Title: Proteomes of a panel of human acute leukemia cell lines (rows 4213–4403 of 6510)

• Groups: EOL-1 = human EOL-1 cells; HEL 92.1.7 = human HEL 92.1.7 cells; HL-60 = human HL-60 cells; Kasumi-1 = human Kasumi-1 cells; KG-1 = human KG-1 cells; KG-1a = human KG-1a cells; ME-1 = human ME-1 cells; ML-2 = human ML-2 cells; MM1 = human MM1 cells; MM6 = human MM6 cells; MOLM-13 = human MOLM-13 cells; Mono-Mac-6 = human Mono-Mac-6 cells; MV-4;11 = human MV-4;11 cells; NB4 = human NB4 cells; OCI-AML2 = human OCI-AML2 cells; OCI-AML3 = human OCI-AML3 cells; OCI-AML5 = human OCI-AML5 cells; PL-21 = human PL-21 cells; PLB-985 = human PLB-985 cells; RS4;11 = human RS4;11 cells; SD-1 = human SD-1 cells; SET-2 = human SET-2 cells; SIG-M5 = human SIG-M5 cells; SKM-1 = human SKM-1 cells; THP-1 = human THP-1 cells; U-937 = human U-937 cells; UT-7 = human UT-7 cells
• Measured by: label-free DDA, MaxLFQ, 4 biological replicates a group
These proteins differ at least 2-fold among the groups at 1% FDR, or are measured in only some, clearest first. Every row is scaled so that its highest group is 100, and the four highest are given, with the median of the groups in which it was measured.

• Protein SON (SON) [HEL 92.1.7 (100), SET-2 (95), UT-7 (87), SIG-M5 (70), median of 27 (59)]
• FMR1-interacting protein NUFIP2 (NUFIP2) [SIG-M5 (100), THP-1 (99), SET-2 (94), MM6 (92), median of 27 (82)]
• Ras-related protein Rab-34 (RAB34) [Kasumi-1 (100), ME-1 (97), OCI-AML5 (82), SET-2 (77), median of 19 (53)]
• Ras-related C3 botulinum toxin substrate 2 (RAC2) [HL-60 (100), PL-21 (97), ML-2 (95), EOL-1 (93), median of 27 (69)]
• Golgi to ER traffic protein 4 homolog (GET4) [SET-2 (100), UT-7 (91), Mono-Mac-6 (87), HL-60 (81), median of 27 (64)]
• 2-oxoisovalerate dehydrogenase subunit alpha, mitochondrial (BCKDHA) [Kasumi-1 (100), MOLM-13 (97), SET-2 (86), ML-2 (84), median of 27 (66)]
• Ras-related protein Rab-14 (RAB14) [UT-7 (100), HL-60 (96), Kasumi-1 (93), Mono-Mac-6 (93), median of 27 (76)]
• Obscurin-like protein 1 (OBSL1) [HEL 92.1.7 (100), SKM-1 (18), NB4 (17), ME-1 (11), median of 17 (6)]
• Helicase SRCAP (SRCAP) [ME-1 (100), SD-1 (98), PL-21 (85), EOL-1 (79), median of 27 (69)]
• General transcription factor 3C polypeptide 2 (GTF3C2) [NB4 (100), SKM-1 (91), PLB-985 (90), ML-2 (90), median of 27 (76)]
• Translation initiation factor eIF2B subunit beta (EIF2B2) [SET-2 (100), HEL 92.1.7 (95), OCI-AML2 (87), KG-1 (82), median of 27 (69)]
• CREB-binding protein (CREBBP) [OCI-AML3 (100), KG-1a (97), SET-2 (94), OCI-AML2 (93), median of 27 (78)]
• Pre-mRNA-splicing factor RBM22 (RBM22) [PLB-985 (100), SIG-M5 (80), Mono-Mac-6 (68), THP-1 (67), median of 27 (58)]
• Tripartite motif-containing protein 5 (TRIM5) [ML-2 (100), MOLM-13 (98), PL-21 (96), MM1 (95), median of 24 (59)]
• DDB1- and CUL4-associated factor 13 (DCAF13) [HEL 92.1.7 (100), PLB-985 (92), SIG-M5 (85), KG-1a (83), median of 27 (65)]
• Serine/threonine-protein phosphatase 4 regulatory subunit 2 (PPP4R2) [KG-1a (100), MM6 (87), OCI-AML3 (80), Mono-Mac-6 (76), median of 27 (63)]
• Serine/threonine-protein phosphatase 2A catalytic subunit alpha isoform (PPP2CA) [RS4;11 (100), MV-4;11 (85), OCI-AML5 (73), ME-1 (73), median of 27 (64)]
• Zinc finger protein 384 (ZNF384) [PL-21 (100), RS4;11 (64), HEL 92.1.7 (62), MV-4;11 (62), median of 27 (45)]
• Putative GTP-binding protein 6 (GTPBP6) [ME-1 (100), RS4;11 (96), MV-4;11 (82), SET-2 (75), median of 27 (42)]
• Sialidase-3 (NEU3) [ME-1 (100), OCI-AML5 (35), KG-1a (24), HL-60 (23), median of 11 (19)]
• Small ribosomal subunit protein eS21 (RPS21) [SIG-M5 (100), SET-2 (99), SD-1 (97), OCI-AML2 (91), median of 27 (70)]
• Glycogen [starch] synthase, muscle (GYS1) [ME-1 (100), MV-4;11 (95), MOLM-13 (94), Mono-Mac-6 (86), median of 27 (63)]
• tRNA-splicing endonuclease subunit Sen2 (TSEN2) [U-937 (100), OCI-AML3 (92), KG-1 (87), SIG-M5 (85), median of 26 (48)]
• Protein phosphatase 1G (PPM1G) [NB4 (100), OCI-AML3 (83), SIG-M5 (80), PL-21 (76), median of 27 (61)]
• Phosducin-like protein (PDCL) [SET-2 (100), HEL 92.1.7 (65), NB4 (62), KG-1 (57), median of 24 (36)]
• mRNA cap guanine-N(7) methyltransferase (RNMT) [Kasumi-1 (100), SET-2 (99), HL-60 (99), HEL 92.1.7 (96), median of 27 (75)]
• S-adenosylmethionine synthase isoform type-2 (MAT2A) [PLB-985 (100), OCI-AML5 (93), UT-7 (83), SIG-M5 (83), median of 27 (70)]
• Palmitoyltransferase ZDHHC3 (ZDHHC3) [OCI-AML3 (100), HL-60 (93), SKM-1 (90), MM6 (72), median of 22 (52)]
• Eukaryotic translation initiation factor 3 subunit I (EIF3I) [UT-7 (100), EOL-1 (88), U-937 (82), NB4 (79), median of 27 (59)]
• E3 ubiquitin-protein ligase HECTD3 (HECTD3) [SET-2 (100), MV-4;11 (76), MOLM-13 (63), OCI-AML3 (61), median of 26 (44)]
• Serine/arginine-rich splicing factor 10 (SRSF10) [HEL 92.1.7 (100), SD-1 (78), PL-21 (78), THP-1 (75), median of 27 (63)]
• Large ribosomal subunit protein uL14 (RPL23) [SD-1 (100), SIG-M5 (87), OCI-AML5 (84), HEL 92.1.7 (78), median of 27 (67)]
• Glycine--tRNA ligase (GARS1) [U-937 (100), HEL 92.1.7 (91), MV-4;11 (90), HL-60 (87), median of 27 (67)]
• Dynein light chain 1, cytoplasmic (DYNLL1) [ML-2 (100), U-937 (97), THP-1 (97), Kasumi-1 (97), median of 27 (72)]
• Ras and Rab interactor 1 (RIN1) [ME-1 (100), SKM-1 (48), NB4 (31), PLB-985 (26), median of 10 (17)]
• Vascular endothelial zinc finger 1 (VEZF1) [RS4;11 (100), PL-21 (69), ML-2 (68), EOL-1 (61), median of 27 (45)]
• DNA replication licensing factor MCM3 (MCM3) [KG-1 (100), THP-1 (81), NB4 (77), SET-2 (75), median of 27 (58)]
• Regulator of nonsense transcripts 1 (UPF1) [KG-1a (100), UT-7 (80), HL-60 (72), OCI-AML5 (70), median of 27 (58)]
• Importin subunit alpha-5 (KPNA1) [Mono-Mac-6 (100), ML-2 (93), MM6 (92), PL-21 (87), median of 27 (66)]
• Transcriptional repressor p66-beta (GATAD2B) [HEL 92.1.7 (100), RS4;11 (100), OCI-AML3 (90), KG-1a (88), median of 27 (67)]
• La-related protein 7 (LARP7) [EOL-1 (100), ML-2 (97), ME-1 (93), NB4 (89), median of 27 (76)]
• U1 small nuclear ribonucleoprotein C (SNRPC) [SET-2 (100), KG-1a (83), RS4;11 (83), HEL 92.1.7 (79), median of 27 (67)]
• E3 ubiquitin-protein ligase TRIM38 (TRIM38) [RS4;11 (100), OCI-AML2 (93), MOLM-13 (82), OCI-AML3 (63), median of 20 (49)]
• Sodium-dependent phosphate transporter 1 (SLC20A1) [MV-4;11 (100), SIG-M5 (95), OCI-AML2 (73), THP-1 (65), median of 23 (48)]
• Sodium channel modifier 1 (SCNM1) [PLB-985 (100), U-937 (76), UT-7 (76), SKM-1 (71), median of 19 (49)]
• Parafibromin (CDC73) [HEL 92.1.7 (100), SKM-1 (96), OCI-AML2 (93), MM6 (86), median of 27 (66)]
• Protein transport protein Sec31A (SEC31A) [Mono-Mac-6 (100), EOL-1 (95), MM6 (92), PL-21 (89), median of 27 (68)]
• Cyclin-dependent kinase 8 (CDK8) [MM6 (100), Mono-Mac-6 (76), NB4 (41), MOLM-13 (41), median of 27 (28)]
• AP-3 complex subunit beta-1 (AP3B1) [MV-4;11 (100), EOL-1 (97), ML-2 (97), OCI-AML5 (95), median of 27 (74)]
• Twinkle mtDNA helicase (TWNK) [HL-60 (100), Kasumi-1 (37), OCI-AML3 (33), EOL-1 (31), median of 14 (21)]
• Biogenesis of lysosome-related organelles complex 1 subunit 1 (BLOC1S1) [SD-1 (100), PL-21 (82), ML-2 (82), MOLM-13 (78), median of 26 (61)]
• AP-2 complex subunit mu (AP2M1) [UT-7 (100), KG-1a (95), MV-4;11 (91), MOLM-13 (87), median of 27 (69)]
• Acyl-CoA:lysophosphatidylglycerol acyltransferase 1 (LPGAT1) [SKM-1 (100), SD-1 (55), ME-1 (55), KG-1 (39), median of 16 (29)]
• Reticulon-2 (RTN2) [MM1 (100), SET-2 (52), HEL 92.1.7 (28), OCI-AML3 (25), median of 8 (23)]
• Origin recognition complex subunit 5 (ORC5) [HL-60 (100), UT-7 (80), SD-1 (79), Kasumi-1 (79), median of 27 (57)]
• Zinc fingers and homeoboxes protein 1 (ZHX1) [KG-1a (100), KG-1 (98), OCI-AML3 (66), Mono-Mac-6 (51), median of 24 (43)]
• Integrator complex subunit 3 (INTS3) [SD-1 (100), PLB-985 (85), THP-1 (82), UT-7 (81), median of 27 (64)]
• TATA-binding protein-associated factor 172 (BTAF1) [OCI-AML2 (100), MV-4;11 (84), EOL-1 (81), OCI-AML3 (80), median of 27 (61)]
• Protein GOLM2 (GOLM2) [SD-1 (100), ML-2 (93), MM1 (87), THP-1 (77), median of 25 (60)]
• Large ribosomal subunit protein eL29 (RPL29) [SD-1 (100), PLB-985 (85), MV-4;11 (81), UT-7 (80), median of 27 (60)]
• Membralin (TMEM259) [HL-60 (100), Mono-Mac-6 (45), PLB-985 (44), MM6 (44), median of 25 (31)]
• E3 ubiquitin-protein ligase HUWE1 (HUWE1) [Kasumi-1 (100), MM6 (98), Mono-Mac-6 (98), U-937 (97), median of 27 (76)]
• Prefoldin subunit 6 (PFDN6) [UT-7 (100), SKM-1 (93), PL-21 (91), PLB-985 (82), median of 27 (68)]
• G-protein coupled receptor 183 (GPR183) [SD-1 (100), ML-2 (56), MM6 (28), PL-21 (26), median of 9 (25)]
• Zinc finger Ran-binding domain-containing protein 2 (ZRANB2) [HEL 92.1.7 (100), KG-1a (98), UT-7 (94), U-937 (89), median of 27 (70)]
• Splicing factor YJU2 (YJU2) [UT-7 (100), OCI-AML5 (67), MM6 (63), MV-4;11 (60), median of 26 (41)]
• Syntaxin-binding protein 3 (STXBP3) [UT-7 (100), MOLM-13 (91), ME-1 (90), HL-60 (89), median of 27 (62)]
• Inhibitor of growth protein 5 (ING5) [RS4;11 (100), THP-1 (98), NB4 (78), OCI-AML3 (75), median of 27 (49)]
• Serine/threonine-protein phosphatase 4 regulatory subunit 3B (PPP4R3B) [MM6 (100), Mono-Mac-6 (97), NB4 (93), THP-1 (92), median of 27 (64)]
• Proto-oncogene tyrosine-protein kinase Src (SRC) [SD-1 (100), SET-2 (61), ME-1 (40), OCI-AML3 (39), median of 11 (26)]
• Ribosomal RNA-processing protein 8 (RRP8) [PLB-985 (100), Kasumi-1 (94), Mono-Mac-6 (85), SD-1 (80), median of 27 (69)]
• Retinoic acid receptor RXR-alpha (RXRA) [SKM-1 (100), OCI-AML3 (87), NB4 (84), MV-4;11 (79), median of 18 (47)]
• Leucine carboxyl methyltransferase 1 (LCMT1) [UT-7 (100), SET-2 (80), ME-1 (76), U-937 (71), median of 27 (55)]
• Nuclear envelope pore membrane protein POM 121 (POM121) [KG-1 (100), RS4;11 (93), NB4 (89), SKM-1 (83), median of 27 (62)]
• RNA-binding protein with multiple splicing 2 (RBPMS2) [HEL 92.1.7 (100), SET-2 (63), KG-1 (37), UT-7 (35), median of 6 (35)]
• Threonine--tRNA ligase 1, cytoplasmic (TARS1) [OCI-AML3 (100), PLB-985 (91), PL-21 (87), MOLM-13 (84), median of 27 (65)]
• Heat shock protein HSP 90-beta (HSP90AB1) [KG-1 (100), OCI-AML2 (92), U-937 (88), THP-1 (83), median of 27 (64)]
• Dynactin subunit 2 (DCTN2) [UT-7 (100), Mono-Mac-6 (94), SET-2 (93), HEL 92.1.7 (91), median of 27 (68)]
• U3 small nucleolar RNA-associated protein 6 homolog (UTP6) [SIG-M5 (100), HL-60 (100), PLB-985 (97), HEL 92.1.7 (96), median of 27 (71)]
• Mesoderm induction early response protein 1 (MIER1) [HEL 92.1.7 (100), UT-7 (74), SET-2 (59), MM1 (59), median of 27 (45)]
• Zinc finger protein 638 (ZNF638) [HEL 92.1.7 (100), PLB-985 (91), SIG-M5 (88), SET-2 (87), median of 27 (75)]
• Translational activator of cytochrome c oxidase 1 (TACO1) [HL-60 (100), OCI-AML3 (86), Mono-Mac-6 (80), MM6 (77), median of 27 (63)]
• E3 ubiquitin-protein ligase UBR5 (UBR5) [KG-1 (100), HEL 92.1.7 (99), RS4;11 (96), EOL-1 (87), median of 27 (75)]
• Cytochrome c oxidase assembly protein COX18, mitochondrial (COX18) [SIG-M5 (100), SD-1 (95), SKM-1 (67), ME-1 (66), median of 18 (46)]
• Abscission/NoCut checkpoint regulator (ZFYVE19) [UT-7 (100), SET-2 (81), MM1 (69), PLB-985 (67), median of 26 (52)]
• CCR4-NOT transcription complex subunit 10 (CNOT10) [THP-1 (100), EOL-1 (90), HEL 92.1.7 (86), HL-60 (81), median of 27 (61)]
• 3-oxoacyl-[acyl-carrier-protein] synthase, mitochondrial (OXSM) [HL-60 (100), Kasumi-1 (67), HEL 92.1.7 (57), KG-1a (53), median of 26 (37)]
• BLOC-2 complex member HPS6 (HPS6) [NB4 (100), SD-1 (94), OCI-AML2 (82), OCI-AML3 (74), median of 27 (59)]
• Transcription initiation factor IIB (GTF2B) [HEL 92.1.7 (100), MM1 (92), ML-2 (91), SD-1 (86), median of 27 (66)]
• Tyrosyl-DNA phosphodiesterase 2 (TDP2) [OCI-AML2 (100), PLB-985 (74), Kasumi-1 (66), Mono-Mac-6 (64), median of 27 (47)]
• Ubiquitin carboxyl-terminal hydrolase 14 (USP14) [KG-1a (100), U-937 (96), HL-60 (90), RS4;11 (83), median of 27 (69)]
• Large ribosomal subunit protein mL63 (MRPL57) [HL-60 (100), MM6 (84), ME-1 (84), PLB-985 (77), median of 23 (48)]
• Elongator complex protein 4 (ELP4) [EOL-1 (100), PL-21 (95), KG-1a (95), U-937 (89), median of 27 (70)]
• Fumarate hydratase, mitochondrial (FH) [OCI-AML2 (100), SIG-M5 (94), HL-60 (92), SKM-1 (79), median of 27 (57)]
• SERPINE1 mRNA-binding protein 1 (SERBP1) [HEL 92.1.7 (100), OCI-AML2 (92), UT-7 (91), U-937 (84), median of 27 (67)]
• Large ribosomal subunit protein uL24 (RPL26) [HEL 92.1.7 (100), MOLM-13 (87), SD-1 (82), UT-7 (75), median of 27 (62)]
• Translation initiation factor IF-3, mitochondrial (MTIF3) [HL-60 (100), MM6 (99), KG-1a (94), ME-1 (76), median of 27 (46)]
• Arginine--tRNA ligase, cytoplasmic (RARS1) [UT-7 (100), PLB-985 (97), SIG-M5 (97), SKM-1 (93), median of 27 (74)]
• Nucleolar protein 56 (NOP56) [HL-60 (100), Kasumi-1 (99), PLB-985 (94), HEL 92.1.7 (93), median of 27 (71)]
• Ribosomal RNA-processing protein 7 homolog A (RRP7A) [PLB-985 (100), SD-1 (87), NB4 (86), HL-60 (84), median of 27 (68)]
• Ran-specific GTPase-activating protein (RANBP1) [OCI-AML2 (100), PLB-985 (100), RS4;11 (97), KG-1a (90), median of 27 (73)]
• 26S proteasome non-ATPase regulatory subunit 1 (PSMD1) [OCI-AML5 (100), U-937 (97), KG-1a (94), KG-1 (94), median of 27 (82)]
• FAST kinase domain-containing protein 1, mitochondrial (FASTKD1) [HL-60 (100), PLB-985 (94), SIG-M5 (76), OCI-AML3 (75), median of 27 (60)]
• Signal recognition particle 19 kDa protein (SRP19) [SET-2 (100), SD-1 (100), EOL-1 (92), THP-1 (85), median of 27 (74)]
• CCR4-NOT transcription complex subunit 3 (CNOT3) [MV-4;11 (100), OCI-AML3 (97), HEL 92.1.7 (93), SET-2 (93), median of 27 (79)]
• Pre-mRNA-splicing factor ISY1 homolog (ISY1) [NB4 (100), THP-1 (100), SIG-M5 (97), MM1 (95), median of 27 (73)]
• ADP-ribosylation factor-like protein 6-interacting protein 4 (ARL6IP4) [SIG-M5 (100), UT-7 (99), HEL 92.1.7 (99), OCI-AML2 (93), median of 27 (75)]
• Replication protein A 70 kDa DNA-binding subunit (RPA1) [MV-4;11 (100), PL-21 (96), MOLM-13 (96), SIG-M5 (91), median of 27 (62)]
• RNA-binding protein 10 (RBM10) [RS4;11 (100), NB4 (95), UT-7 (93), SIG-M5 (88), median of 27 (70)]
• Protein transport protein Sec24B (SEC24B) [SET-2 (100), EOL-1 (99), MM6 (91), ME-1 (89), median of 27 (68)]
• General transcription and DNA repair factor IIH helicase subunit XPD (ERCC2) [HL-60 (100), MM6 (78), UT-7 (78), Kasumi-1 (72), median of 27 (56)]
• Histone-lysine N-methyltransferase EHMT1 (EHMT1) [KG-1a (100), ML-2 (98), RS4;11 (96), PLB-985 (93), median of 27 (70)]
• Charged multivesicular body protein 1b (CHMP1B) [MM1 (100), HL-60 (51), SIG-M5 (46), PLB-985 (43), median of 25 (29)]
• Phospholipid-transporting ATPase IH (ATP11A) [PL-21 (100), Mono-Mac-6 (60), SKM-1 (50), OCI-AML3 (46), median of 18 (33)]
• c-Myc-binding protein (MYCBP) [ME-1 (100), THP-1 (96), OCI-AML5 (95), PLB-985 (93), median of 27 (82)]
• Bromodomain-containing protein 2 (BRD2) [HEL 92.1.7 (100), NB4 (95), PLB-985 (91), RS4;11 (91), median of 27 (75)]
• Cyclin-dependent kinase 9 (CDK9) [ML-2 (100), HL-60 (89), OCI-AML2 (86), SIG-M5 (83), median of 27 (65)]
• BLOC-1-related complex subunit 5 (BORCS5) [SD-1 (100), SET-2 (90), ML-2 (87), OCI-AML2 (80), median of 27 (55)]
• NACHT, LRR and PYD domains-containing protein 3 (NLRP3) [OCI-AML2 (100), OCI-AML3 (73), THP-1 (62), ML-2 (38), median of 14 (23)]
• U3 small nucleolar RNA-associated protein 4 homolog (UTP4) [U-937 (100), HL-60 (95), SIG-M5 (92), HEL 92.1.7 (89), median of 27 (65)]
• Zinc finger protein 609 (ZNF609) [SET-2 (100), HEL 92.1.7 (57), ME-1 (54), UT-7 (53), median of 24 (27)]
• Cytosolic endo-beta-N-acetylglucosaminidase (ENGASE) [Mono-Mac-6 (100), OCI-AML3 (91), MM6 (70), ML-2 (51), median of 18 (32)]
• Developmentally-regulated GTP-binding protein 1 (DRG1) [UT-7 (100), HEL 92.1.7 (99), U-937 (98), SD-1 (96), median of 27 (71)]
• Bromodomain-containing protein 4 (BRD4) [UT-7 (100), EOL-1 (91), KG-1a (86), SKM-1 (85), median of 27 (63)]
• Tyrosine-protein phosphatase non-receptor type 23 (PTPN23) [HEL 92.1.7 (100), THP-1 (96), Mono-Mac-6 (85), ML-2 (83), median of 27 (67)]
• Coatomer subunit beta' (COPB2) [Mono-Mac-6 (100), SD-1 (94), MM6 (93), THP-1 (90), median of 27 (75)]
• Receptor expression-enhancing protein 4 (REEP4) [HL-60 (100), MOLM-13 (77), MV-4;11 (77), OCI-AML2 (75), median of 27 (48)]
• Pseudouridylate synthase PUS7L (PUS7L) [NB4 (100), UT-7 (83), ME-1 (82), PLB-985 (79), median of 27 (49)]
• U4/U6.U5 tri-snRNP-associated protein 1 (SART1) [KG-1a (100), NB4 (81), OCI-AML5 (80), HEL 92.1.7 (76), median of 27 (67)]
• High mobility group protein B1 (HMGB1/HMGB1P1) [Mono-Mac-6 (100), RS4;11 (93), ML-2 (92), NB4 (86), median of 27 (66)]
• Double-stranded RNA-specific adenosine deaminase (ADAR) [PL-21 (100), PLB-985 (90), OCI-AML5 (86), SKM-1 (80), median of 27 (63)]
• Chromodomain-helicase-DNA-binding protein 1 (CHD1) [PLB-985 (100), Kasumi-1 (96), SIG-M5 (95), UT-7 (93), median of 27 (68)]
• Guanine nucleotide-binding protein subunit beta-like protein 1 (GNB1L) [U-937 (100), SD-1 (73), RS4;11 (71), HL-60 (70), median of 24 (50)]
• DnaJ homolog subfamily B member 12 (DNAJB12) [MM1 (100), MM6 (93), THP-1 (84), Mono-Mac-6 (81), median of 27 (49)]
• Protein AF1q (MLLT11) [SET-2 (100), HEL 92.1.7 (97), NB4 (25), RS4;11 (24), median of 9 (21)]
• Sodium/potassium-transporting ATPase subunit beta-3 (ATP1B3) [PL-21 (100), NB4 (100), PLB-985 (97), HL-60 (96), median of 27 (82)]
• DNA ligase 3 (LIG3) [NB4 (100), KG-1 (94), KG-1a (91), HL-60 (86), median of 27 (68)]
• Exosome complex component RRP45 (EXOSC9) [KG-1a (100), SKM-1 (99), OCI-AML2 (92), OCI-AML5 (91), median of 27 (67)]
• Thyroid hormone receptor-associated protein 3 (THRAP3) [SET-2 (100), Kasumi-1 (82), HEL 92.1.7 (76), UT-7 (76), median of 27 (65)]
• WD repeat-containing protein 37 (WDR37) [Kasumi-1 (100), OCI-AML3 (65), ME-1 (58), HL-60 (57), median of 26 (38)]
• Probable ATP-dependent RNA helicase DDX27 (DDX27) [PLB-985 (100), SIG-M5 (93), ME-1 (90), SD-1 (89), median of 27 (66)]
• Dymeclin (DYM) [ME-1 (100), HL-60 (90), MM1 (75), EOL-1 (70), median of 26 (39)]
• GA-binding protein alpha chain (GABPA) [RS4;11 (100), KG-1a (88), UT-7 (82), THP-1 (80), median of 27 (62)]
• Small ribosomal subunit protein eS17 (RPS17) [SD-1 (100), HEL 92.1.7 (79), OCI-AML2 (77), MOLM-13 (75), median of 27 (60)]
• Diablo IAP-binding mitochondrial protein (DIABLO) [ML-2 (100), HEL 92.1.7 (96), SIG-M5 (88), MM1 (84), median of 27 (71)]
• E3 ubiquitin-protein ligase KCMF1 (KCMF1) [SET-2 (100), HEL 92.1.7 (82), UT-7 (77), RS4;11 (65), median of 27 (45)]
• tRNA (carboxymethyluridine(34)-5-O)-methyltransferase ALKBH8 (ALKBH8) [KG-1a (100), ME-1 (32), EOL-1 (21), KG-1 (21), median of 15 (19)]
• S1 RNA-binding domain-containing protein 1 (SRBD1) [SD-1 (100), HEL 92.1.7 (100), KG-1a (82), OCI-AML3 (81), median of 27 (71)]
• Ubiquitin carboxyl-terminal hydrolase 3 (USP3) [RS4;11 (100), U-937 (94), SD-1 (93), MOLM-13 (74), median of 27 (57)]
• Signal peptide peptidase-like 2A (SPPL2A) [MM6 (100), ML-2 (98), HEL 92.1.7 (94), KG-1a (93), median of 25 (63)]
• Integrator complex subunit 13 (INTS13) [NB4 (100), ME-1 (98), PL-21 (94), SET-2 (89), median of 27 (65)]
• Ribosomal biogenesis factor (RBIS) [UT-7 (100), MM6 (86), PLB-985 (79), RS4;11 (77), median of 25 (38)]
• ATP-citrate synthase (ACLY) [THP-1 (100), ME-1 (97), SET-2 (91), MV-4;11 (91), median of 27 (63)]
• Survival motor neuron protein (SMN1) [KG-1 (100), SIG-M5 (94), OCI-AML3 (92), MV-4;11 (86), median of 27 (65)]
• Nucleolar RNA helicase 2 (DDX21) [PLB-985 (100), KG-1 (86), SKM-1 (84), Kasumi-1 (79), median of 27 (64)]
• Transcriptional adapter 3 (TADA3) [NB4 (100), OCI-AML3 (84), Mono-Mac-6 (82), OCI-AML2 (81), median of 26 (62)]
• Origin recognition complex subunit 4 (ORC4) [HL-60 (100), UT-7 (94), KG-1 (85), Kasumi-1 (81), median of 27 (57)]
• Histone-lysine N-methyltransferase SMYD3 (SMYD3) [U-937 (100), SKM-1 (97), Kasumi-1 (96), HL-60 (94), median of 27 (55)]
• Pogo transposable element with KRAB domain (POGK) [ML-2 (100), OCI-AML3 (100), SIG-M5 (94), THP-1 (88), median of 27 (56)]
• Glycine amidinotransferase, mitochondrial (GATM) [OCI-AML5 (100), THP-1 (60), MV-4;11 (52), SD-1 (46), median of 9 (45)]
• Spermidine synthase (SRM) [U-937 (100), Mono-Mac-6 (85), SET-2 (79), Kasumi-1 (77), median of 27 (61)]
• Glycine dehydrogenase (decarboxylating), mitochondrial (GLDC) [SD-1 (100), SIG-M5 (11), RS4;11 (9)]
• Cytochrome c oxidase subunit 5A, mitochondrial (COX5A) [OCI-AML2 (100), PL-21 (96), OCI-AML5 (95), HL-60 (95), median of 27 (65)]
• Proteasome subunit alpha type-6 (PSMA6) [SD-1 (100), KG-1a (91), SIG-M5 (89), EOL-1 (86), median of 27 (69)]
• Coiled-coil and C2 domain-containing protein 1B (CC2D1B) [Mono-Mac-6 (100), EOL-1 (97), RS4;11 (89), MM6 (84), median of 27 (53)]
• 26S proteasome regulatory subunit 8 (PSMC5) [OCI-AML5 (100), MM6 (90), THP-1 (87), SD-1 (87), median of 27 (74)]
• Small ribosomal subunit protein uS15 (RPS13) [SD-1 (100), UT-7 (93), HEL 92.1.7 (89), EOL-1 (82), median of 27 (67)]
• Probable thioesterase PNKD (PNKD) [ME-1 (100), NB4 (77), HL-60 (74), KG-1 (66), median of 26 (40)]
• COP9 signalosome complex subunit 2 (COPS2) [SET-2 (100), SKM-1 (88), HEL 92.1.7 (87), UT-7 (85), median of 27 (68)]
• THO complex subunit 5 (THOC5) [HL-60 (100), HEL 92.1.7 (98), PLB-985 (92), ME-1 (89), median of 27 (67)]
• AP-1 complex subunit mu-1 (AP1M1) [PL-21 (100), OCI-AML5 (92), SKM-1 (89), SET-2 (89), median of 27 (76)]
• Serine/threonine-protein kinase mTOR (MTOR) [Kasumi-1 (100), Mono-Mac-6 (91), MM6 (87), SET-2 (82), median of 27 (67)]
• Poly(U)-binding-splicing factor PUF60 (PUF60) [KG-1 (100), KG-1a (96), SIG-M5 (86), OCI-AML5 (81), median of 27 (67)]
• BUB3-interacting and GLEBS motif-containing protein ZNF207 (ZNF207) [RS4;11 (100), UT-7 (91), OCI-AML5 (84), THP-1 (83), median of 27 (69)]
• Nucleolar protein 14 (NOP14) [SIG-M5 (100), PLB-985 (100), Kasumi-1 (89), U-937 (87), median of 27 (75)]
• Translation initiation factor eIF2B subunit epsilon (EIF2B5) [SET-2 (100), HEL 92.1.7 (93), Kasumi-1 (89), HL-60 (85), median of 27 (63)]
• UDP-N-acetylglucosamine--peptide N-acetylglucosaminyltransferase 110 kDa subunit (OGT) [PL-21 (100), SET-2 (85), KG-1a (77), ML-2 (77), median of 27 (63)]
• Nuclear pore complex protein Nup107 (NUP107) [HL-60 (100), ML-2 (74), MOLM-13 (71), PLB-985 (67), median of 27 (55)]
• Pumilio homolog 1 (PUM1) [UT-7 (100), U-937 (90), MM6 (85), Mono-Mac-6 (79), median of 27 (56)]
• Biogenesis of lysosome-related organelles complex 1 subunit 2 (BLOC1S2) [SD-1 (100), RS4;11 (92), PL-21 (82), ML-2 (77), median of 25 (67)]
• E3 ubiquitin-protein ligase RNF5 (RNF5) [MM6 (100), Mono-Mac-6 (86), HL-60 (73), EOL-1 (66), median of 24 (50)]
• Phosphoglycerate kinase 1 (PGK1) [SIG-M5 (100), NB4 (98), U-937 (94), KG-1a (87), median of 27 (73)]
• Protein kish-A (TMEM167A) [MM6 (100), THP-1 (94), MM1 (92), Mono-Mac-6 (89), median of 25 (57)]
• Dynamin-1 (DNM1) [SKM-1 (100), THP-1 (63), MOLM-13 (51), MM1 (40), median of 16 (23)]
• Large ribosomal subunit protein uL4 (RPL4) [SIG-M5 (100), HEL 92.1.7 (87), OCI-AML5 (87), OCI-AML2 (86), median of 27 (68)]
• Eukaryotic translation initiation factor 2 subunit 3 (EIF2S3/EIF2S3B) [U-937 (100), UT-7 (82), HEL 92.1.7 (69), SIG-M5 (68), median of 27 (58)]
• ATP-dependent RNA helicase DDX18 (DDX18) [HL-60 (100), SIG-M5 (93), HEL 92.1.7 (81), PLB-985 (80), median of 27 (61)]
• RNA polymerase II subunit A C-terminal domain phosphatase SSU72 (SSU72) [Kasumi-1 (100), UT-7 (97), OCI-AML3 (94), U-937 (90), median of 27 (76)]
• Ras-related protein Rap-2c (RAP2C) [SKM-1 (100), ME-1 (97), PL-21 (96), HL-60 (91), median of 27 (61)]
• Signal recognition particle subunit SRP68 (SRP68) [THP-1 (100), Kasumi-1 (97), Mono-Mac-6 (96), UT-7 (91), median of 27 (69)]
• Nucleoporin p54 (NUP54) [HL-60 (100), NB4 (82), PL-21 (80), EOL-1 (78), median of 27 (63)]